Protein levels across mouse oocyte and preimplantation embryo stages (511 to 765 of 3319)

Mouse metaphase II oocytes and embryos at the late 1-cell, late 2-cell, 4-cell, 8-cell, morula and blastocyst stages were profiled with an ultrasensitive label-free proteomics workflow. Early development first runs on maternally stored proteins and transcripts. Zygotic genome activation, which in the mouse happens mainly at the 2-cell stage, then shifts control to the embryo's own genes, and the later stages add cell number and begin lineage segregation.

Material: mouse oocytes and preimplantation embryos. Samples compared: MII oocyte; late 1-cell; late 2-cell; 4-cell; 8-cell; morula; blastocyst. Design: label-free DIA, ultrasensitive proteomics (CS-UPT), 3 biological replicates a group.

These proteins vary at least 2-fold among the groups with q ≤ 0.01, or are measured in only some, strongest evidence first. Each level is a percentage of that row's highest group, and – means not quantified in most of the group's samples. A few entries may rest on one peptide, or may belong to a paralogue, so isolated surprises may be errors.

Symbol	Description	MII oocyte	late 1-cell	late 2-cell	4-cell	8-cell	morula	blastocyst
Rpl19	Large ribosomal subunit protein eL19	27	27	21	18	36	53	100
Metap1	Methionine aminopeptidase 1	23	22	23	23	43	45	100
Selenos	Selenoprotein S	15	19	66	100	78	68	67
Brix1	Ribosome biogenesis protein BRX1 homolog	11	8	18	27	61	73	100
Zcchc8	Zinc finger CCHC domain-containing protein 8	100	72	18	18	17	21	43
Rab32	Ras-related protein Rab-32	97	74	97	100	79	67	15
Ldhb	L-lactate dehydrogenase B chain	74	73	89	100	86	84	24
Pum3	Pumilio homolog 3	13	–	19	19	53	64	100
Fam32a	Protein FAM32A	16	–	79	100	95	91	80
Rnaseh2b	Ribonuclease H2 subunit B	16	17	6	–	19	28	100
Myh10	Myosin-10	27	25	25	23	30	32	100
Cdc42se2	CDC42 small effector protein 2	81	89	100	71	34	20	11
Rnf11	RING finger protein 11	18	14	67	100	90	77	63
Ldhc	L-lactate dehydrogenase C chain	76	76	80	100	82	84	24
Trim24	Transcription intermediary factor 1-alpha	22	21	15	12	19	42	100
Trmt10a	tRNA methyltransferase 10 homolog A	–	9	14	17	28	36	100
Ube2t	Ubiquitin-conjugating enzyme E2 T	100	82	71	62	43	29	21
Rpl35a	Large ribosomal subunit protein eL33	34	33	23	25	49	74	100
Pls1	Plastin-1	91	86	94	100	69	74	24
Dnajb4	DnaJ homolog subfamily B member 4	88	90	100	86	74	72	24
Fdft1	Squalene synthase	100	61	34	22	24	13	19
Sdad1	Protein SDA1 homolog	–	–	20	30	65	74	100
Ccdc186	Coiled-coil domain-containing protein 186	74	96	100	81	44	34	21
Smarcc1	SWI/SNF complex subunit SMARCC1	23	22	24	24	41	50	100
Ckmt1	Creatine kinase U-type, mitochondrial	4	–	–	8	14	31	100
Wbp11	WW domain-binding protein 11	19	23	30	29	36	47	100
Lrpprc	Leucine-rich PPR motif-containing protein, mitochondrial	24	22	24	22	29	31	100
Endog	Endonuclease G, mitochondrial	17	27	15	18	40	71	100
Wee2	Wee1-like protein kinase 2	100	29	14	8	3	7	–
Sytl4	Synaptotagmin-like protein 4	77	93	100	92	75	64	18
Mrps22	Small ribosomal subunit protein mS22	22	19	26	23	44	46	100
Mocs2	Molybdopterin synthase catalytic subunit	79	59	100	82	52	63	8
Hmgb2	High mobility group protein B2	26	24	29	33	44	58	100
Akirin2	Akirin-2	100	28	31	28	30	31	24
Smu1	WD40 repeat-containing protein SMU1	61	40	22	23	38	35	100
Ncoa3	Nuclear receptor coactivator 3	9	23	14	11	26	46	100
Smc3	Structural maintenance of chromosomes protein 3	20	21	24	28	42	45	100
Rrp8	Ribosomal RNA-processing protein 8	–	27	5	17	19	31	100
LRWD1	Leucine-rich repeat and WD repeat-containing protein 1	11	15	22	22	27	43	100
Rpl7l1	Large ribosomal subunit protein uL30-like 1	–	–	10	10	37	50	100
Polr2h	DNA-directed RNA polymerases I, II, and III subunit RPABC3	19	20	25	40	51	95	100
Pgd	6-phosphogluconate dehydrogenase, decarboxylating	30	28	35	46	60	69	100
Specc1l	Cytospin-A	100	81	54	48	39	27	21
Dop1a	Protein DOP1A	80	100	66	58	47	32	15
Snrpa	U1 small nuclear ribonucleoprotein A	22	21	29	30	40	49	100
Fars2	Phenylalanine--tRNA ligase, mitochondrial	100	82	84	80	63	50	23
Stbd1	Starch-binding domain-containing protein 1	70	87	100	89	59	37	20
Nt5c2	Cytosolic purine 5'-nucleotidase	100	85	76	69	59	48	20
Fam50a	Protein FAM50A	20	19	20	23	54	62	100
Npm3	Nucleoplasmin-3	16	27	22	23	25	78	100
Hsp90aa1	Heat shock protein HSP 90-alpha	100	95	58	46	27	33	41
Gss	Glutathione synthetase	26	30	32	37	35	34	100
Laptm4a	Lysosomal-associated transmembrane protein 4A	71	100	82	63	49	37	15
Lap3	Cytosol aminopeptidase	21	21	23	25	34	38	100
Rragd	Ras-related GTP-binding protein D	14	9	–	21	–	7	100
Uhrf1	E3 ubiquitin-protein ligase UHRF1	91	89	100	98	78	74	22
Supt4h1a/Supt4h1b	Transcription elongation factor SPT4-A	16	16	20	38	65	100	93
Ilf2	Interleukin enhancer-binding factor 2	25	22	18	21	33	43	100
Ppm1h	Protein phosphatase 1H	91	88	100	95	83	58	22
Ezr	Ezrin	24	21	25	24	27	24	100
Rbm28	RNA-binding protein 28	8	–	20	21	55	65	100
Plac8	Placenta-specific gene 8 protein	59	61	83	100	59	65	14
Vps72	Vacuolar protein sorting-associated protein 72 homolog	100	98	25	16	35	30	30
Ctsd	Cathepsin D	27	23	22	24	30	40	100
Map1lc3a	Microtubule-associated protein 1 light chain 3 alpha	24	36	61	100	85	94	75
Thoc1	THO complex subunit 1	9	12	14	23	42	40	100
Heatr6	HEAT repeat-containing protein 6	100	98	55	48	28	15	15
Trim43a	Tripartite motif-containing protein 43A	–	–	4	20	65	67	100
Itsn2	Intersectin-2	100	85	86	84	78	65	24
Tomm34	Mitochondrial import receptor subunit TOM34	74	90	97	100	84	79	27
Ik	Protein Red	20	20	32	37	44	59	100
Hpf1	Histone PARylation factor 1	100	68	19	–	21	15	25
Rpl9	Large ribosomal subunit protein uL6	28	20	16	16	33	52	100
Tcl1b2	Protein TCL1B2	56	73	100	98	65	72	17
Rbm19	Probable RNA-binding protein 19	–	35	5	24	57	65	100
Ap2a2	AP-2 complex subunit alpha-2	19	16	18	16	25	28	100
Api5	Apoptosis inhibitor 5	22	23	23	25	29	46	100
Cpap	Centrosomal P4.1-associated protein	100	89	65	46	32	33	10
Pdcd11	Protein RRP5 homolog	13	23	11	20	54	58	100
Apex1	DNA repair nuclease/redox regulator APEX1	18	14	15	26	34	64	100
Gart	Trifunctional purine biosynthetic protein adenosine-3	21	22	27	31	52	68	100
Cd63	CD63 antigen	8	–	11	24	48	45	100
Zbed3	Zinc finger BED domain-containing protein 3	45	60	100	85	70	74	21
Pacrgl	PACRG-like protein	54	37	28	22	13	14	100
Adcy6	Adenylate cyclase type 6	76	100	56	61	18	8	–
Morf4l2	Mortality factor 4-like protein 2	52	38	13	13	13	25	100
Sh3glb2	Endophilin-B2	86	94	92	100	76	71	24
Baiap2l1	BAR/IMD domain-containing adapter protein 2-like 1	100	86	80	75	60	46	28
Stom	Stomatin	92	91	98	100	87	62	25
Cdc73	Parafibromin	21	27	28	28	44	53	100
Spats2	Spermatogenesis-associated serine-rich protein 2	100	97	63	42	23	21	45
Pla2g4c	Cytosolic phospholipase A2 gamma	87	82	88	100	77	82	28
Ctnna1	Catenin alpha-1	32	37	36	29	27	35	100
Polr2e	DNA-directed RNA polymerases I, II, and III subunit RPABC1	13	17	21	20	34	41	100
Cdk5	Cyclin-dependent kinase 5	80	91	93	100	81	85	27
Ubr5	E3 ubiquitin-protein ligase UBR5	30	19	14	20	59	81	100
Trim28	Transcription intermediary factor 1-beta	30	29	27	30	42	61	100
Rps20	Small ribosomal subunit protein uS10	32	32	24	24	40	69	100
Mrpl21	Large ribosomal subunit protein bL21m	18	21	28	31	38	56	100
Tcerg1	Transcription elongation regulator 1	23	23	25	31	43	58	100
Prdx2	Peroxiredoxin-2	71	84	93	100	76	89	22
Suclg2	Succinate--CoA ligase [GDP-forming] subunit beta, mitochondrial	19	25	23	24	27	49	100
Prkcsh	Glucosidase 2 subunit beta	91	100	70	64	30	23	30
Nedd4l	E3 ubiquitin-protein ligase NEDD4-like	–	6	–	3	17	39	100
Ddx39b	Spliceosome RNA helicase Ddx39b	24	23	27	33	43	59	100
Bhmt	Betaine--homocysteine S-methyltransferase 1	–	–	–	–	8	28	100
Npl	N-acetylneuraminate lyase	13	5	18	31	59	96	100
Hsd17b7	3-keto-steroid reductase/17-beta-hydroxysteroid dehydrogenase 7	100	90	55	44	30	22	20
Rpf2	Ribosome production factor 2 homolog	–	–	6	12	34	40	100
Ltv1	Protein LTV1 homolog	–	9	38	59	83	100	93
Tdrkh	Tudor and KH domain-containing protein	100	92	61	58	46	40	24
Clvs2	Clavesin-2	92	100	97	71	55	44	12
Smtn	Smoothelin	–	–	7	12	21	25	100
Hadh	Hydroxyacyl-coenzyme A dehydrogenase, mitochondrial	24	23	27	27	33	32	100
Rab38	Ras-related protein Rab-38	100	84	79	73	47	31	13
Mrfap1	MORF4 family-associated protein 1	14	–	8	11	15	29	100
Noc2l	Nucleolar complex protein 2 homolog	–	–	–	14	34	51	100
Trps1	Zinc finger transcription factor Trps1	100	85	96	59	21	16	–
Ebpl	Emopamil-binding protein-like	67	46	53	100	34	12	4
Wdr46	WD repeat-containing protein 46	9	20	17	23	55	72	100
Kbtbd8	Kelch repeat and BTB domain-containing protein 8	96	73	100	92	79	62	18
Grb10	Growth factor receptor-bound protein 10	47	100	82	38	9	–	33
Nudt5	ADP-sugar pyrophosphatase	78	100	97	95	84	76	25
Mllt10	Protein AF-10	100	96	47	37	27	22	20
Chek1	Serine/threonine-protein kinase Chk1	99	100	69	55	38	33	29
Mcm10	Protein MCM10 homolog	15	29	8	30	53	37	100
Nat14	Probable N-acetyltransferase 14	86	88	96	100	71	38	23
Sf3b1	Splicing factor 3B subunit 1	40	34	25	30	43	53	100
Pabpn1	Polyadenylate-binding protein 2	40	17	36	38	55	57	100
Rnf14	E3 ubiquitin-protein ligase RNF14	100	86	92	73	62	49	22
Noc3l	Nucleolar complex protein 3 homolog	–	–	18	10	32	42	100
Tex10	Testis-expressed protein 10	12	16	12	17	30	30	100
Cep57l1	Centrosomal protein CEP57L1	100	82	41	33	16	16	26
Ilf3	Interleukin enhancer-binding factor 3	23	23	23	23	55	49	100
Nudc	Nuclear migration protein nudC	100	97	95	95	66	72	27
Steep1	STING ER exit protein	11	8	11	11	35	54	100
Traf2	TNF receptor-associated factor 2	11	40	44	52	74	100	66
Paox	Peroxisomal N(1)-acetyl-spermine/spermidine oxidase	84	72	86	100	83	93	27
Pdcd6ip	Programmed cell death 6-interacting protein	88	86	96	100	81	81	31
Nudt21	Cleavage and polyadenylation specificity factor subunit 5	24	23	23	31	42	52	100
Inpp5f	Phosphatidylinositide phosphatase SAC2	87	100	92	83	67	69	21
Atg16l1	Autophagy-related protein 16-1	85	88	95	100	85	77	28
Nifk	MKI67 FHA domain-interacting nucleolar phosphoprotein	–	–	10	13	30	49	100
Nop14	Nucleolar protein 14	–	–	11	18	43	57	100
Ksr1	Kinase suppressor of Ras 1	88	96	100	92	79	62	23
Fkbp6	Inactive peptidyl-prolyl cis-trans isomerase FKBP6	27	30	17	13	12	15	100
Cstf3	Cleavage stimulation factor subunit 3	23	21	24	29	36	43	100
Pum1	Pumilio homolog 1	10	–	15	18	41	43	100
Sart1	U4/U6.U5 tri-snRNP-associated protein 1	22	24	26	30	50	54	100
Slc39a10	Zinc transporter ZIP10	92	100	85	58	38	25	18
Fbxw15	F-box/WD repeat-containing protein 15	100	76	85	83	72	58	18
Mrpl11	Large ribosomal subunit protein uL11m	20	22	21	17	23	34	100
Aspscr1	Tether containing UBX domain for GLUT4	94	100	100	96	89	75	28
Pes1	Pescadillo homolog	11	15	13	18	37	53	100
Uba6	Ubiquitin-like modifier-activating enzyme 6	83	85	95	100	86	82	30
Colgalt1	Procollagen galactosyltransferase 1	17	5	18	14	20	23	100
Upf1	Regulator of nonsense transcripts 1	100	85	25	25	31	34	54
Rptor	Regulatory-associated protein of mTOR	70	–	4	80	57	100	79
Rpl22l1	Ribosomal protein eL22-like 1	21	13	9	11	25	38	100
Cyp2s1	Cytochrome P450 2S1	–	–	–	–	14	21	100
Cdh1	Cadherin-1	41	34	28	24	25	37	100
Rcor1	REST corepressor 1	23	20	18	20	44	50	100
Sh3kbp1	SH3 domain-containing kinase-binding protein 1	71	100	96	98	81	65	25
Rpl10	Large ribosomal subunit protein uL16	28	26	21	20	27	55	100
Wdr82	WD repeat-containing protein 82	98	95	93	100	63	62	25
Prdx1	Peroxiredoxin-1	76	72	84	100	79	87	24
Hnrnpa2b1	Heterogeneous nuclear ribonucleoproteins A2/B1	26	26	29	34	47	67	100
Senp3	Sentrin-specific protease 3	15	15	19	24	40	48	100
Slc34a2	Sodium-dependent phosphate transport protein 2B	–	–	46	100	42	24	13
Ttc38	Tetratricopeptide repeat protein 38	96	100	80	71	46	33	20
Cers6	Ceramide synthase 6	100	78	80	75	38	23	26
Rbm42	RNA-binding protein 42	24	26	39	52	63	72	100
Polr1a	DNA-directed RNA polymerase I subunit RPA1	10	–	20	24	43	53	100
Anxa7	Annexin A7	79	84	100	96	77	80	27
Rps19	Small ribosomal subunit protein eS19	35	37	24	26	42	79	100
Mthfd2	Bifunctional methylenetetrahydrofolate dehydrogenase/cyclohydrolase, mitochondrial	76	100	98	91	70	57	23
Ttc9c	Tetratricopeptide repeat protein 9C	89	97	100	99	77	81	26
Ccdc6	Coiled-coil domain-containing protein 6	60	87	97	100	80	81	29
Slc30a3	Probable proton-coupled zinc antiporter SLC30A3	93	99	100	92	62	40	20
Rpl24	Large ribosomal subunit protein eL24	25	27	21	18	37	46	100
Dsn1	Kinetochore-associated protein DSN1 homolog	67	100	27	26	27	27	22
Gmds	GDP-mannose 4,6 dehydratase	84	81	88	100	90	85	31
Hspa5	Endoplasmic reticulum chaperone BiP	90	100	96	99	46	41	27
Ngly1	Peptide-N(4)-(N-acetyl-beta-glucosaminyl)asparagine amidase	97	99	100	94	90	74	30
Slain1	SLAIN motif-containing protein 1	89	85	100	75	40	31	19
Pwp1	Periodic tryptophan protein 1 homolog	–	–	7	50	44	50	100
Oser1	Oxidative stress-responsive serine-rich protein 1	100	99	100	77	50	47	16
Iah1	Isoamyl acetate-hydrolyzing esterase 1 homolog	74	81	100	97	77	78	23
Ranbp10	Ran-binding protein 10	27	21	42	60	97	100	71
Fen1	Flap endonuclease 1	24	23	25	30	33	42	100
Ctnnd1	Catenin delta-1	28	34	43	34	38	48	100
Sytl2	Synaptotagmin-like protein 2	94	100	80	64	54	39	20
Syngr1	Synaptogyrin-1	–	–	–	12	32	51	100
Rps26	Small ribosomal subunit protein eS26	24	19	10	22	40	100	55
Reep5	Receptor expression-enhancing protein 5	100	86	93	96	48	42	19
Tomm40	Mitochondrial import receptor subunit TOM40 homolog	28	22	21	21	37	43	100
Kct2	Keratinocyte-associated transmembrane protein 2	100	89	43	37	17	13	17
L2hgdh	L-2-hydroxyglutarate dehydrogenase, mitochondrial	28	30	37	41	63	100	99
Xab2	Pre-mRNA-splicing factor SYF1	26	23	23	26	42	47	100
Ptbp2	Polypyrimidine tract-binding protein 2	100	82	46	44	44	33	24
Sptan1	Spectrin alpha chain, non-erythrocytic 1	28	29	45	46	58	68	100
Amfr	E3 ubiquitin-protein ligase AMFR	90	100	78	55	24	22	24
Fau	Ubiquitin-like FUBI-ribosomal protein eS30 fusion protein	25	32	18	26	37	74	100
Rpl37a	Large ribosomal subunit protein eL43	27	19	17	18	38	39	100
Spin1	Spindlin-1	59	68	91	100	70	80	23
Gas2l3	GAS2-like protein 3	100	61	39	19	13	16	69
Spry4	Protein sprouty homolog 4	56	76	100	97	64	61	18
Tbc1d14	TBC1 domain family member 14	84	100	65	54	31	25	17
Dhx15	ATP-dependent RNA helicase DHX15	25	25	26	28	46	56	100
Ctps2	CTP synthase 2	95	86	91	100	90	73	28
Esrp1	Epithelial splicing regulatory protein 1	100	51	24	19	23	26	49
Med15	Mediator of RNA polymerase II transcription subunit 15	68	100	25	18	14	24	49
Sdf2	Stromal cell-derived factor 2	100	85	66	50	24	26	63
Mrps33	Small ribosomal subunit protein mS33	19	30	25	17	34	50	100
Hdac6	Protein deacetylase HDAC6	84	83	86	100	89	72	29
Mars1	Methionine--tRNA ligase, cytoplasmic	25	23	27	26	42	50	100
Pkm	Pyruvate kinase PKM	79	82	88	100	79	84	25
Dcp1a	mRNA-decapping enzyme 1A	87	100	76	70	48	40	29
Mrpl45	Large ribosomal subunit protein mL45	21	20	21	22	34	31	100
Ago2	Protein argonaute-2	27	31	27	27	30	44	100
Rpl39	Large ribosomal subunit protein eL39	26	21	17	19	30	57	100
Ulk1	Serine/threonine-protein kinase ULK1	22	33	38	55	84	100	77
Ddx27	Probable ATP-dependent RNA helicase DDX27	–	–	14	23	49	61	100
Prpf3	U4/U6 small nuclear ribonucleoprotein Prp3	25	31	39	44	58	68	100
Fmnl3	Formin-like protein 3	75	100	82	46	32	27	34
Tmem109	Voltage-gated monoatomic cation channel TMEM109	100	83	83	84	58	46	20
Ifitm3	Interferon-induced transmembrane protein 3	68	100	80	86	38	30	17
Plec	Plectin	26	26	28	25	32	31	100
Elavl2	ELAV-like protein 2	90	100	35	38	25	19	14
Rps6	Small ribosomal subunit protein eS6	33	34	23	23	43	68	100
Ctsa	Lysosomal protective protein	11	–	16	28	62	91	100
Iap	IgE-binding protein	41	33	23	21	62	73	100
Znf296	Zinc finger protein 296	20	22	43	78	100	89	76
Wdr76	WD repeat-containing protein 76	82	47	23	15	–	16	100
Mtus1	Microtubule-associated tumor suppressor 1 homolog	75	100	78	55	38	33	27
Vma22	Vacuolar ATPase assembly protein VMA22	82	77	100	66	47	38	19
Gbe1	1,4-alpha-glucan-branching enzyme	90	88	94	100	91	85	31
Rps17	Small ribosomal subunit protein eS17	26	28	19	19	34	58	100
Drg1	Developmentally-regulated GTP-binding protein 1	25	30	34	37	58	82	100
Bzw1	eIF5-mimic protein 2	31	28	37	48	62	67	100
Mtf2	Metal-response element-binding transcription factor 2	–	–	–	10	19	31	100
Ero1a	ERO1-like protein alpha	100	95	80	87	35	33	22
Sf3a1	Splicing factor 3A subunit 1	32	28	25	29	36	44	100
Paqr6	Membrane progestin receptor delta	100	92	83	52	46	16	22
Timm17a	Mitochondrial import inner membrane translocase subunit Tim17-A	44	38	24	28	63	100	97
Msh2	DNA mismatch repair protein Msh2	29	35	32	32	40	47	100
P4hb	Protein disulfide-isomerase	100	98	92	94	39	31	31
Uap1l1	UDP-N-acetylhexosamine pyrophosphorylase-like protein 1	24	28	33	40	60	70	100
Bccip	BRCA2 and CDKN1A-interacting protein	16	14	15	17	23	29	100
Ythdf2	YTH domain-containing family protein 2	27	21	31	41	73	75	100
Srsf7	Serine/arginine-rich splicing factor 7	29	30	29	37	52	70	100
Rplp1	Large ribosomal subunit protein P1	15	19	12	16	31	24	100
Nono	Non-POU domain-containing octamer-binding protein	28	29	29	31	42	51	100
Msn	Moesin	25	12	10	15	19	12	100
Ass1	Argininosuccinate synthase	10	–	6	11	8	11	100